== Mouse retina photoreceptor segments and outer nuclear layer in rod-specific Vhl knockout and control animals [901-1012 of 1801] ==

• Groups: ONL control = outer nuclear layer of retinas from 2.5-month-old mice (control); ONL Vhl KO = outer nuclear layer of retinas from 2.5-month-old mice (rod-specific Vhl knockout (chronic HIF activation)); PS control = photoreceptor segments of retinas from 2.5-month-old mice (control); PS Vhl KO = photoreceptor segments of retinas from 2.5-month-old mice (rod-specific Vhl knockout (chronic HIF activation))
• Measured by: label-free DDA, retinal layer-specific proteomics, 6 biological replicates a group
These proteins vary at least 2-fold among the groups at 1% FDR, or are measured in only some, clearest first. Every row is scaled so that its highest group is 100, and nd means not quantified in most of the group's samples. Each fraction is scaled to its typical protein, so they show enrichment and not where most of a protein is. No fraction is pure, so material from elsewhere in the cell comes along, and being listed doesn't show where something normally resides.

• Tumor necrosis factor receptor superfamily member 16 (Ngfr) — ONL control = 79, ONL Vhl KO = 100, PS control = 20, PS Vhl KO = 32
• Serine--tRNA ligase, mitochondrial (Sars2) — ONL control = 14, ONL Vhl KO = nd, PS control = 100, PS Vhl KO = 77
• Transmembrane and coiled-coil domains protein 2 (Tmcc2) — ONL control = 100, ONL Vhl KO = 95, PS control = 23, PS Vhl KO = 30
• Pre-mRNA-splicing factor 38A (Prpf38a) — ONL control = 95, ONL Vhl KO = 100, PS control = 11, PS Vhl KO = nd
• Lysosome membrane protein 2 (Scarb2) — ONL control = 100, ONL Vhl KO = 81, PS control = 15, PS Vhl KO = 15
• Cathepsin D (Ctsd) — ONL control = 100, ONL Vhl KO = 86, PS control = 25, PS Vhl KO = 33
• Replication factor C subunit 4 (Rfc4) — ONL control = 100, ONL Vhl KO = 97, PS control = 12, PS Vhl KO = 23
• Lysine--tRNA ligase (Kars1) — ONL control = 42, ONL Vhl KO = 36, PS control = 100, PS Vhl KO = 97
• Nuclear cap-binding protein subunit 2 (Ncbp2) — ONL control = 84, ONL Vhl KO = 100, PS control = 23, PS Vhl KO = 23
• Enoyl-CoA delta isomerase 2 (Eci2) — ONL control = 39, ONL Vhl KO = 25, PS control = 100, PS Vhl KO = 91
• Probable rRNA-processing protein EBP2 (Ebna1bp2) — ONL control = 100, ONL Vhl KO = 92, PS control = 12, PS Vhl KO = nd
• Septin-7 (Septin7) — ONL control = 84, ONL Vhl KO = 100, PS control = 24, PS Vhl KO = 23
• Sodium/potassium-transporting ATPase subunit alpha-3 (Atp1a3) — ONL control = 39, ONL Vhl KO = 33, PS control = 100, PS Vhl KO = 98
• Phenylalanine--tRNA ligase alpha subunit (Farsa) — ONL control = 37, ONL Vhl KO = 37, PS control = 100, PS Vhl KO = 100
• Polypyrimidine tract-binding protein 2 (Ptbp2) — ONL control = 100, ONL Vhl KO = 91, PS control = 34, PS Vhl KO = 36
• ATP synthase peripheral stalk subunit F6, mitochondrial (Atp5pf) — ONL control = 20, ONL Vhl KO = 23, PS control = 87, PS Vhl KO = 100
• Hyccin 2 (Hycc2) — ONL control = 100, ONL Vhl KO = 67, PS control = 15, PS Vhl KO = 18
• RNA demethylase ALKBH5 (Alkbh5) — ONL control = 100, ONL Vhl KO = 100, PS control = 28, PS Vhl KO = 39
• Structural maintenance of chromosomes protein 3 (Smc3) — ONL control = 98, ONL Vhl KO = 100, PS control = 32, PS Vhl KO = 31
• CD2 antigen cytoplasmic tail-binding protein 2 (Cd2bp2) — ONL control = 100, ONL Vhl KO = 98, PS control = 28, PS Vhl KO = 26
• Vigilin (Hdlbp) — ONL control = 37, ONL Vhl KO = 31, PS control = 92, PS Vhl KO = 100
• Flap endonuclease 1 (Fen1) — ONL control = 82, ONL Vhl KO = 100, PS control = 22, PS Vhl KO = 23
• DnaJ homolog subfamily C member 9 (Dnajc9) — ONL control = 62, ONL Vhl KO = 100, PS control = 22, PS Vhl KO = 23
• Ataxin-2-like protein (Atxn2l) — ONL control = 22, ONL Vhl KO = 31, PS control = 72, PS Vhl KO = 100
• Plasma membrane calcium-transporting ATPase 4 (Atp2b4) — ONL control = 99, ONL Vhl KO = 100, PS control = 19, PS Vhl KO = 17
• Palmitoyl-protein thioesterase ABHD10, mitochondrial (Abhd10) — ONL control = 23, ONL Vhl KO = 24, PS control = 100, PS Vhl KO = 76
• Copper homeostasis protein cutC homolog (Cutc) — ONL control = 100, ONL Vhl KO = 77, PS control = 20, PS Vhl KO = 21
• Zinc finger protein 638 (Znf638) — ONL control = 85, ONL Vhl KO = 100, PS control = 21, PS Vhl KO = 25
• Eukaryotic translation initiation factor 1A, X-chromosomal (Eif1ax) — ONL control = 99, ONL Vhl KO = 100, PS control = 33, PS Vhl KO = 21
• Tubulin polymerization-promoting protein family member 3 (Tppp3) — ONL control = 92, ONL Vhl KO = 100, PS control = 21, PS Vhl KO = 32
• Cyclin-dependent kinase 19 (Cdk19) — ONL control = 100, ONL Vhl KO = 97, PS control = 23, PS Vhl KO = 18
• ATP-dependent RNA helicase DHX30 (Dhx30) — ONL control = 21, ONL Vhl KO = 15, PS control = 90, PS Vhl KO = 100
• Adhesion G-protein coupled receptor V1 (Adgrv1) — ONL control = 7, ONL Vhl KO = 47, PS control = 51, PS Vhl KO = 100
• ATP-dependent RNA helicase DDX1 (Ddx1) — ONL control = 100, ONL Vhl KO = 88, PS control = 37, PS Vhl KO = 33
• Large ribosomal subunit protein mL41 (Mrpl41) — ONL control = 12, ONL Vhl KO = 17, PS control = 100, PS Vhl KO = 79
• Histone lysine demethylase PHF8 (Phf8) — ONL control = 100, ONL Vhl KO = 96, PS control = 26, PS Vhl KO = 33
• X-ray repair cross-complementing protein 6 (Xrcc6) — ONL control = 95, ONL Vhl KO = 100, PS control = 12, PS Vhl KO = 15
• Small nuclear ribonucleoprotein E (Snrpe) — ONL control = 52, ONL Vhl KO = 100, PS control = 13, PS Vhl KO = 9
• Serine/threonine-protein kinase 35 (Stk35) — ONL control = 100, ONL Vhl KO = 81, PS control = 28, PS Vhl KO = 23
• Tripeptidyl-peptidase 2 (Tpp2) — ONL control = 33, ONL Vhl KO = 31, PS control = 92, PS Vhl KO = 100
• Structural maintenance of chromosomes flexible hinge domain-containing protein 1 (Smchd1) — ONL control = 100, ONL Vhl KO = 81, PS control = 31, PS Vhl KO = 27
• Transmembrane and coiled-coil domains protein 1 (Tmcc1) — ONL control = 93, ONL Vhl KO = 100, PS control = 13, PS Vhl KO = nd
• Acyl-coenzyme A thioesterase 13 (Acot13) — ONL control = 28, ONL Vhl KO = 26, PS control = 100, PS Vhl KO = 88
• Survival of motor neuron-related-splicing factor 30 (Smndc1) — ONL control = 100, ONL Vhl KO = 99, PS control = 14, PS Vhl KO = 15
• ADP-ribose glycohydrolase OARD1 (Oard1) — ONL control = 72, ONL Vhl KO = 100, PS control = 21, PS Vhl KO = 22
• 6-phosphogluconolactonase (Pgls) — ONL control = 21, ONL Vhl KO = 34, PS control = 98, PS Vhl KO = 100
• Ubiquitin carboxyl-terminal hydrolase 7 (Usp7) — ONL control = 92, ONL Vhl KO = 100, PS control = 30, PS Vhl KO = 31
• Cytoplasmic FMR1-interacting protein 2 (Cyfip2) — ONL control = 25, ONL Vhl KO = 18, PS control = 100, PS Vhl KO = 83
• Coiled-coil domain-containing protein 124 (Ccdc124) — ONL control = 35, ONL Vhl KO = 30, PS control = 100, PS Vhl KO = 81
• Transketolase (Tkt) — ONL control = 95, ONL Vhl KO = 100, PS control = 32, PS Vhl KO = 34
• Cell cycle control protein 50A (Tmem30a) — ONL control = 32, ONL Vhl KO = 28, PS control = 93, PS Vhl KO = 100
• Hippocalcin-like protein 1 (Hpcal1) — ONL control = 32, ONL Vhl KO = 23, PS control = 100, PS Vhl KO = 94
• PSME3-interacting protein (Psme3ip1) — ONL control = 99, ONL Vhl KO = 100, PS control = 26, PS Vhl KO = 18
• CD9 antigen (Cd9) — ONL control = 100, ONL Vhl KO = 94, PS control = 23, PS Vhl KO = 29
• DNA polymerase delta subunit 3 (Pold3) — ONL control = 100, ONL Vhl KO = 91, PS control = 21, PS Vhl KO = 13
• Trifunctional purine biosynthetic protein adenosine-3 (Gart) — ONL control = 41, ONL Vhl KO = 31, PS control = 96, PS Vhl KO = 100
• tRNA N6-adenosine threonylcarbamoyltransferase (Osgep) — ONL control = 95, ONL Vhl KO = 100, PS control = 25, PS Vhl KO = 28
• Exportin-1 (Xpo1) — ONL control = 100, ONL Vhl KO = 100, PS control = 30, PS Vhl KO = 29
• Gamma-adducin (Add3) — ONL control = 100, ONL Vhl KO = 96, PS control = 27, PS Vhl KO = 28
• Uncharacterized protein KIAA0513 (Kiaa0513) — ONL control = 91, ONL Vhl KO = 100, PS control = 18, PS Vhl KO = 16
• 52 kDa repressor of the inhibitor of the protein kinase (Thap12) — ONL control = 15, ONL Vhl KO = 19, PS control = 100, PS Vhl KO = 70
• Heterogeneous nuclear ribonucleoprotein F (Hnrnpf) — ONL control = 84, ONL Vhl KO = 100, PS control = 32, PS Vhl KO = 33
• Translation initiation factor eIF2B subunit delta (Eif2b4) — ONL control = 30, ONL Vhl KO = 28, PS control = 86, PS Vhl KO = 100
• Protein PRRC2C (Prrc2c) — ONL control = 31, ONL Vhl KO = 19, PS control = 91, PS Vhl KO = 100
• Retinitis pigmentosa 1-like 1 protein (Rp1l1) — ONL control = 34, ONL Vhl KO = 36, PS control = 100, PS Vhl KO = 87
• 116 kDa U5 small nuclear ribonucleoprotein component (Eftud2) — ONL control = 100, ONL Vhl KO = 95, PS control = 40, PS Vhl KO = 35
• Protein kinase C zeta type (Prkcz) — ONL control = 32, ONL Vhl KO = 23, PS control = 100, PS Vhl KO = 62
• Band 4.1-like protein 5 (Epb41l5) — ONL control = 100, ONL Vhl KO = 79, PS control = 18, PS Vhl KO = 17
• Regulator of nonsense transcripts 1 (Upf1) — ONL control = 39, ONL Vhl KO = 30, PS control = 84, PS Vhl KO = 100
• Constitutive coactivator of PPAR-gamma-like protein 1 (FAM120A) — ONL control = 39, ONL Vhl KO = 29, PS control = 98, PS Vhl KO = 100
• ATP synthase F(0) complex subunit e, mitochondrial (Atp5me) — ONL control = 18, ONL Vhl KO = 21, PS control = 100, PS Vhl KO = 90
• Small ribosomal subunit protein uS2m (Mrps2) — ONL control = 10, ONL Vhl KO = 22, PS control = 100, PS Vhl KO = 54
• NAD(P) transhydrogenase, mitochondrial (Nnt) — ONL control = 20, ONL Vhl KO = 17, PS control = 100, PS Vhl KO = 98
• Cytochrome b5 (Cyb5a) — ONL control = 100, ONL Vhl KO = 82, PS control = 19, PS Vhl KO = nd
• Mitochondrial fission 1 protein (Fis1) — ONL control = 15, ONL Vhl KO = 16, PS control = 100, PS Vhl KO = 62
• Cytoplasmic dynein 1 light intermediate chain 1 (Dync1li1) — ONL control = 38, ONL Vhl KO = 38, PS control = 100, PS Vhl KO = 100
• DnaJ homolog subfamily C member 7 (Dnajc7) — ONL control = 24, ONL Vhl KO = 31, PS control = 93, PS Vhl KO = 100
• Unconventional myosin-VI (Myo6) — ONL control = 97, ONL Vhl KO = 100, PS control = 34, PS Vhl KO = 37
• Pre-mRNA-processing factor 40 homolog A (Prpf40a) — ONL control = 100, ONL Vhl KO = 97, PS control = 29, PS Vhl KO = 31
• Synaptotagmin-1 (Syt1) — ONL control = 100, ONL Vhl KO = 99, PS control = 25, PS Vhl KO = 22
• CLIP-associating protein 1 (Clasp1) — ONL control = 94, ONL Vhl KO = 100, PS control = 30, PS Vhl KO = 31
• Vacuole membrane protein 1 (Vmp1) — ONL control = 20, ONL Vhl KO = 25, PS control = 100, PS Vhl KO = 88
• Lysosomal thioesterase PPT2 (Ppt2) — ONL control = 100, ONL Vhl KO = 67, PS control = 10, PS Vhl KO = 25
• Protein lin-7 homolog C (Lin7c) — ONL control = 51, ONL Vhl KO = 100, PS control = 21, PS Vhl KO = 17
• Neogenin (Neo1) — ONL control = 93, ONL Vhl KO = 100, PS control = 21, PS Vhl KO = 30
• Nephrocystin-1 (Nphp1) — ONL control = 12, ONL Vhl KO = 12, PS control = 100, PS Vhl KO = 99
• Golgi apparatus protein 1 (Glg1) — ONL control = 45, ONL Vhl KO = 100, PS control = 21, PS Vhl KO = 36
• Swi5-dependent recombination DNA repair protein 1 homolog (Sfr1) — ONL control = 100, ONL Vhl KO = 97, PS control = 23, PS Vhl KO = 22
• Transcription elongation factor A protein 1 (Tcea1) — ONL control = 96, ONL Vhl KO = 100, PS control = 31, PS Vhl KO = 34
• 3-mercaptopyruvate sulfurtransferase (Mpst) — ONL control = 100, ONL Vhl KO = 85, PS control = 37, PS Vhl KO = 28
• Protein disulfide-isomerase TMX3 (Tmx3) — ONL control = 100, ONL Vhl KO = 88, PS control = 37, PS Vhl KO = 32
• Nucleolar RNA helicase 2 (Ddx21) — ONL control = 91, ONL Vhl KO = 100, PS control = 33, PS Vhl KO = 37
• Dihydropyrimidinase-related protein 1 (Crmp1) — ONL control = 100, ONL Vhl KO = 90, PS control = 25, PS Vhl KO = 29
• Spectrin beta chain, non-erythrocytic 1 (Sptbn1) — ONL control = 100, ONL Vhl KO = 91, PS control = 35, PS Vhl KO = 35
• Alpha-N-acetylgalactosaminidase (Naga) — ONL control = 94, ONL Vhl KO = 100, PS control = 25, PS Vhl KO = 27
• Phosphorylated adapter RNA export protein (Phax) — ONL control = 100, ONL Vhl KO = 99, PS control = 34, PS Vhl KO = 29
• RNA N(6)-adenosine-methyltransferase METTL16 (Mettl16) — ONL control = 100, ONL Vhl KO = 93, PS control = 30, PS Vhl KO = 32
• Protein sel-1 homolog 1 (Sel1l) — ONL control = 85, ONL Vhl KO = 100, PS control = 30, PS Vhl KO = 29
• Monoacylglycerol lipase ABHD6 (Abhd6) — ONL control = 100, ONL Vhl KO = 62, PS control = 23, PS Vhl KO = 25
• Secernin-1 (Scrn1) — ONL control = 100, ONL Vhl KO = 89, PS control = 28, PS Vhl KO = 32
• Mitochondrial-processing peptidase subunit beta (Pmpcb) — ONL control = 25, ONL Vhl KO = 29, PS control = 100, PS Vhl KO = 97
• Inward rectifier potassium channel 13 (Kcnj13) — ONL control = 30, ONL Vhl KO = 32, PS control = 98, PS Vhl KO = 100
• Eukaryotic translation initiation factor 3 subunit L (Eif3l) — ONL control = 20, ONL Vhl KO = 26, PS control = 100, PS Vhl KO = 74
• Mitochondrial potassium channel ATP-binding subunit (Abcb8) — ONL control = 51, ONL Vhl KO = 16, PS control = 100, PS Vhl KO = 89
• Phosphoserine aminotransferase (Psat1) — ONL control = 100, ONL Vhl KO = 98, PS control = 33, PS Vhl KO = 39
• Beta-galactosidase-1-like protein 2 (Glb1l2) — ONL control = 31, ONL Vhl KO = 21, PS control = 100, PS Vhl KO = 77
• Small ribosomal subunit protein mS22 (Mrps22) — ONL control = 16, ONL Vhl KO = 14, PS control = 100, PS Vhl KO = 69
• G kinase-anchoring protein 1 (Gkap1) — ONL control = 32, ONL Vhl KO = 25, PS control = 100, PS Vhl KO = 84
• Spermatogenesis-associated protein 7 homolog (Spata7) — ONL control = 19, ONL Vhl KO = nd, PS control = 100, PS Vhl KO = 91
• Phosphoribosylformylglycinamidine synthase (Pfas) — ONL control = 100, ONL Vhl KO = 89, PS control = 39, PS Vhl KO = 30
• Eukaryotic translation initiation factor 3 subunit D (Eif3d) — ONL control = 38, ONL Vhl KO = 33, PS control = 95, PS Vhl KO = 100
• Protein arginine N-methyltransferase 1 (Prmt1) — ONL control = 100, ONL Vhl KO = 89, PS control = 32, PS Vhl KO = 38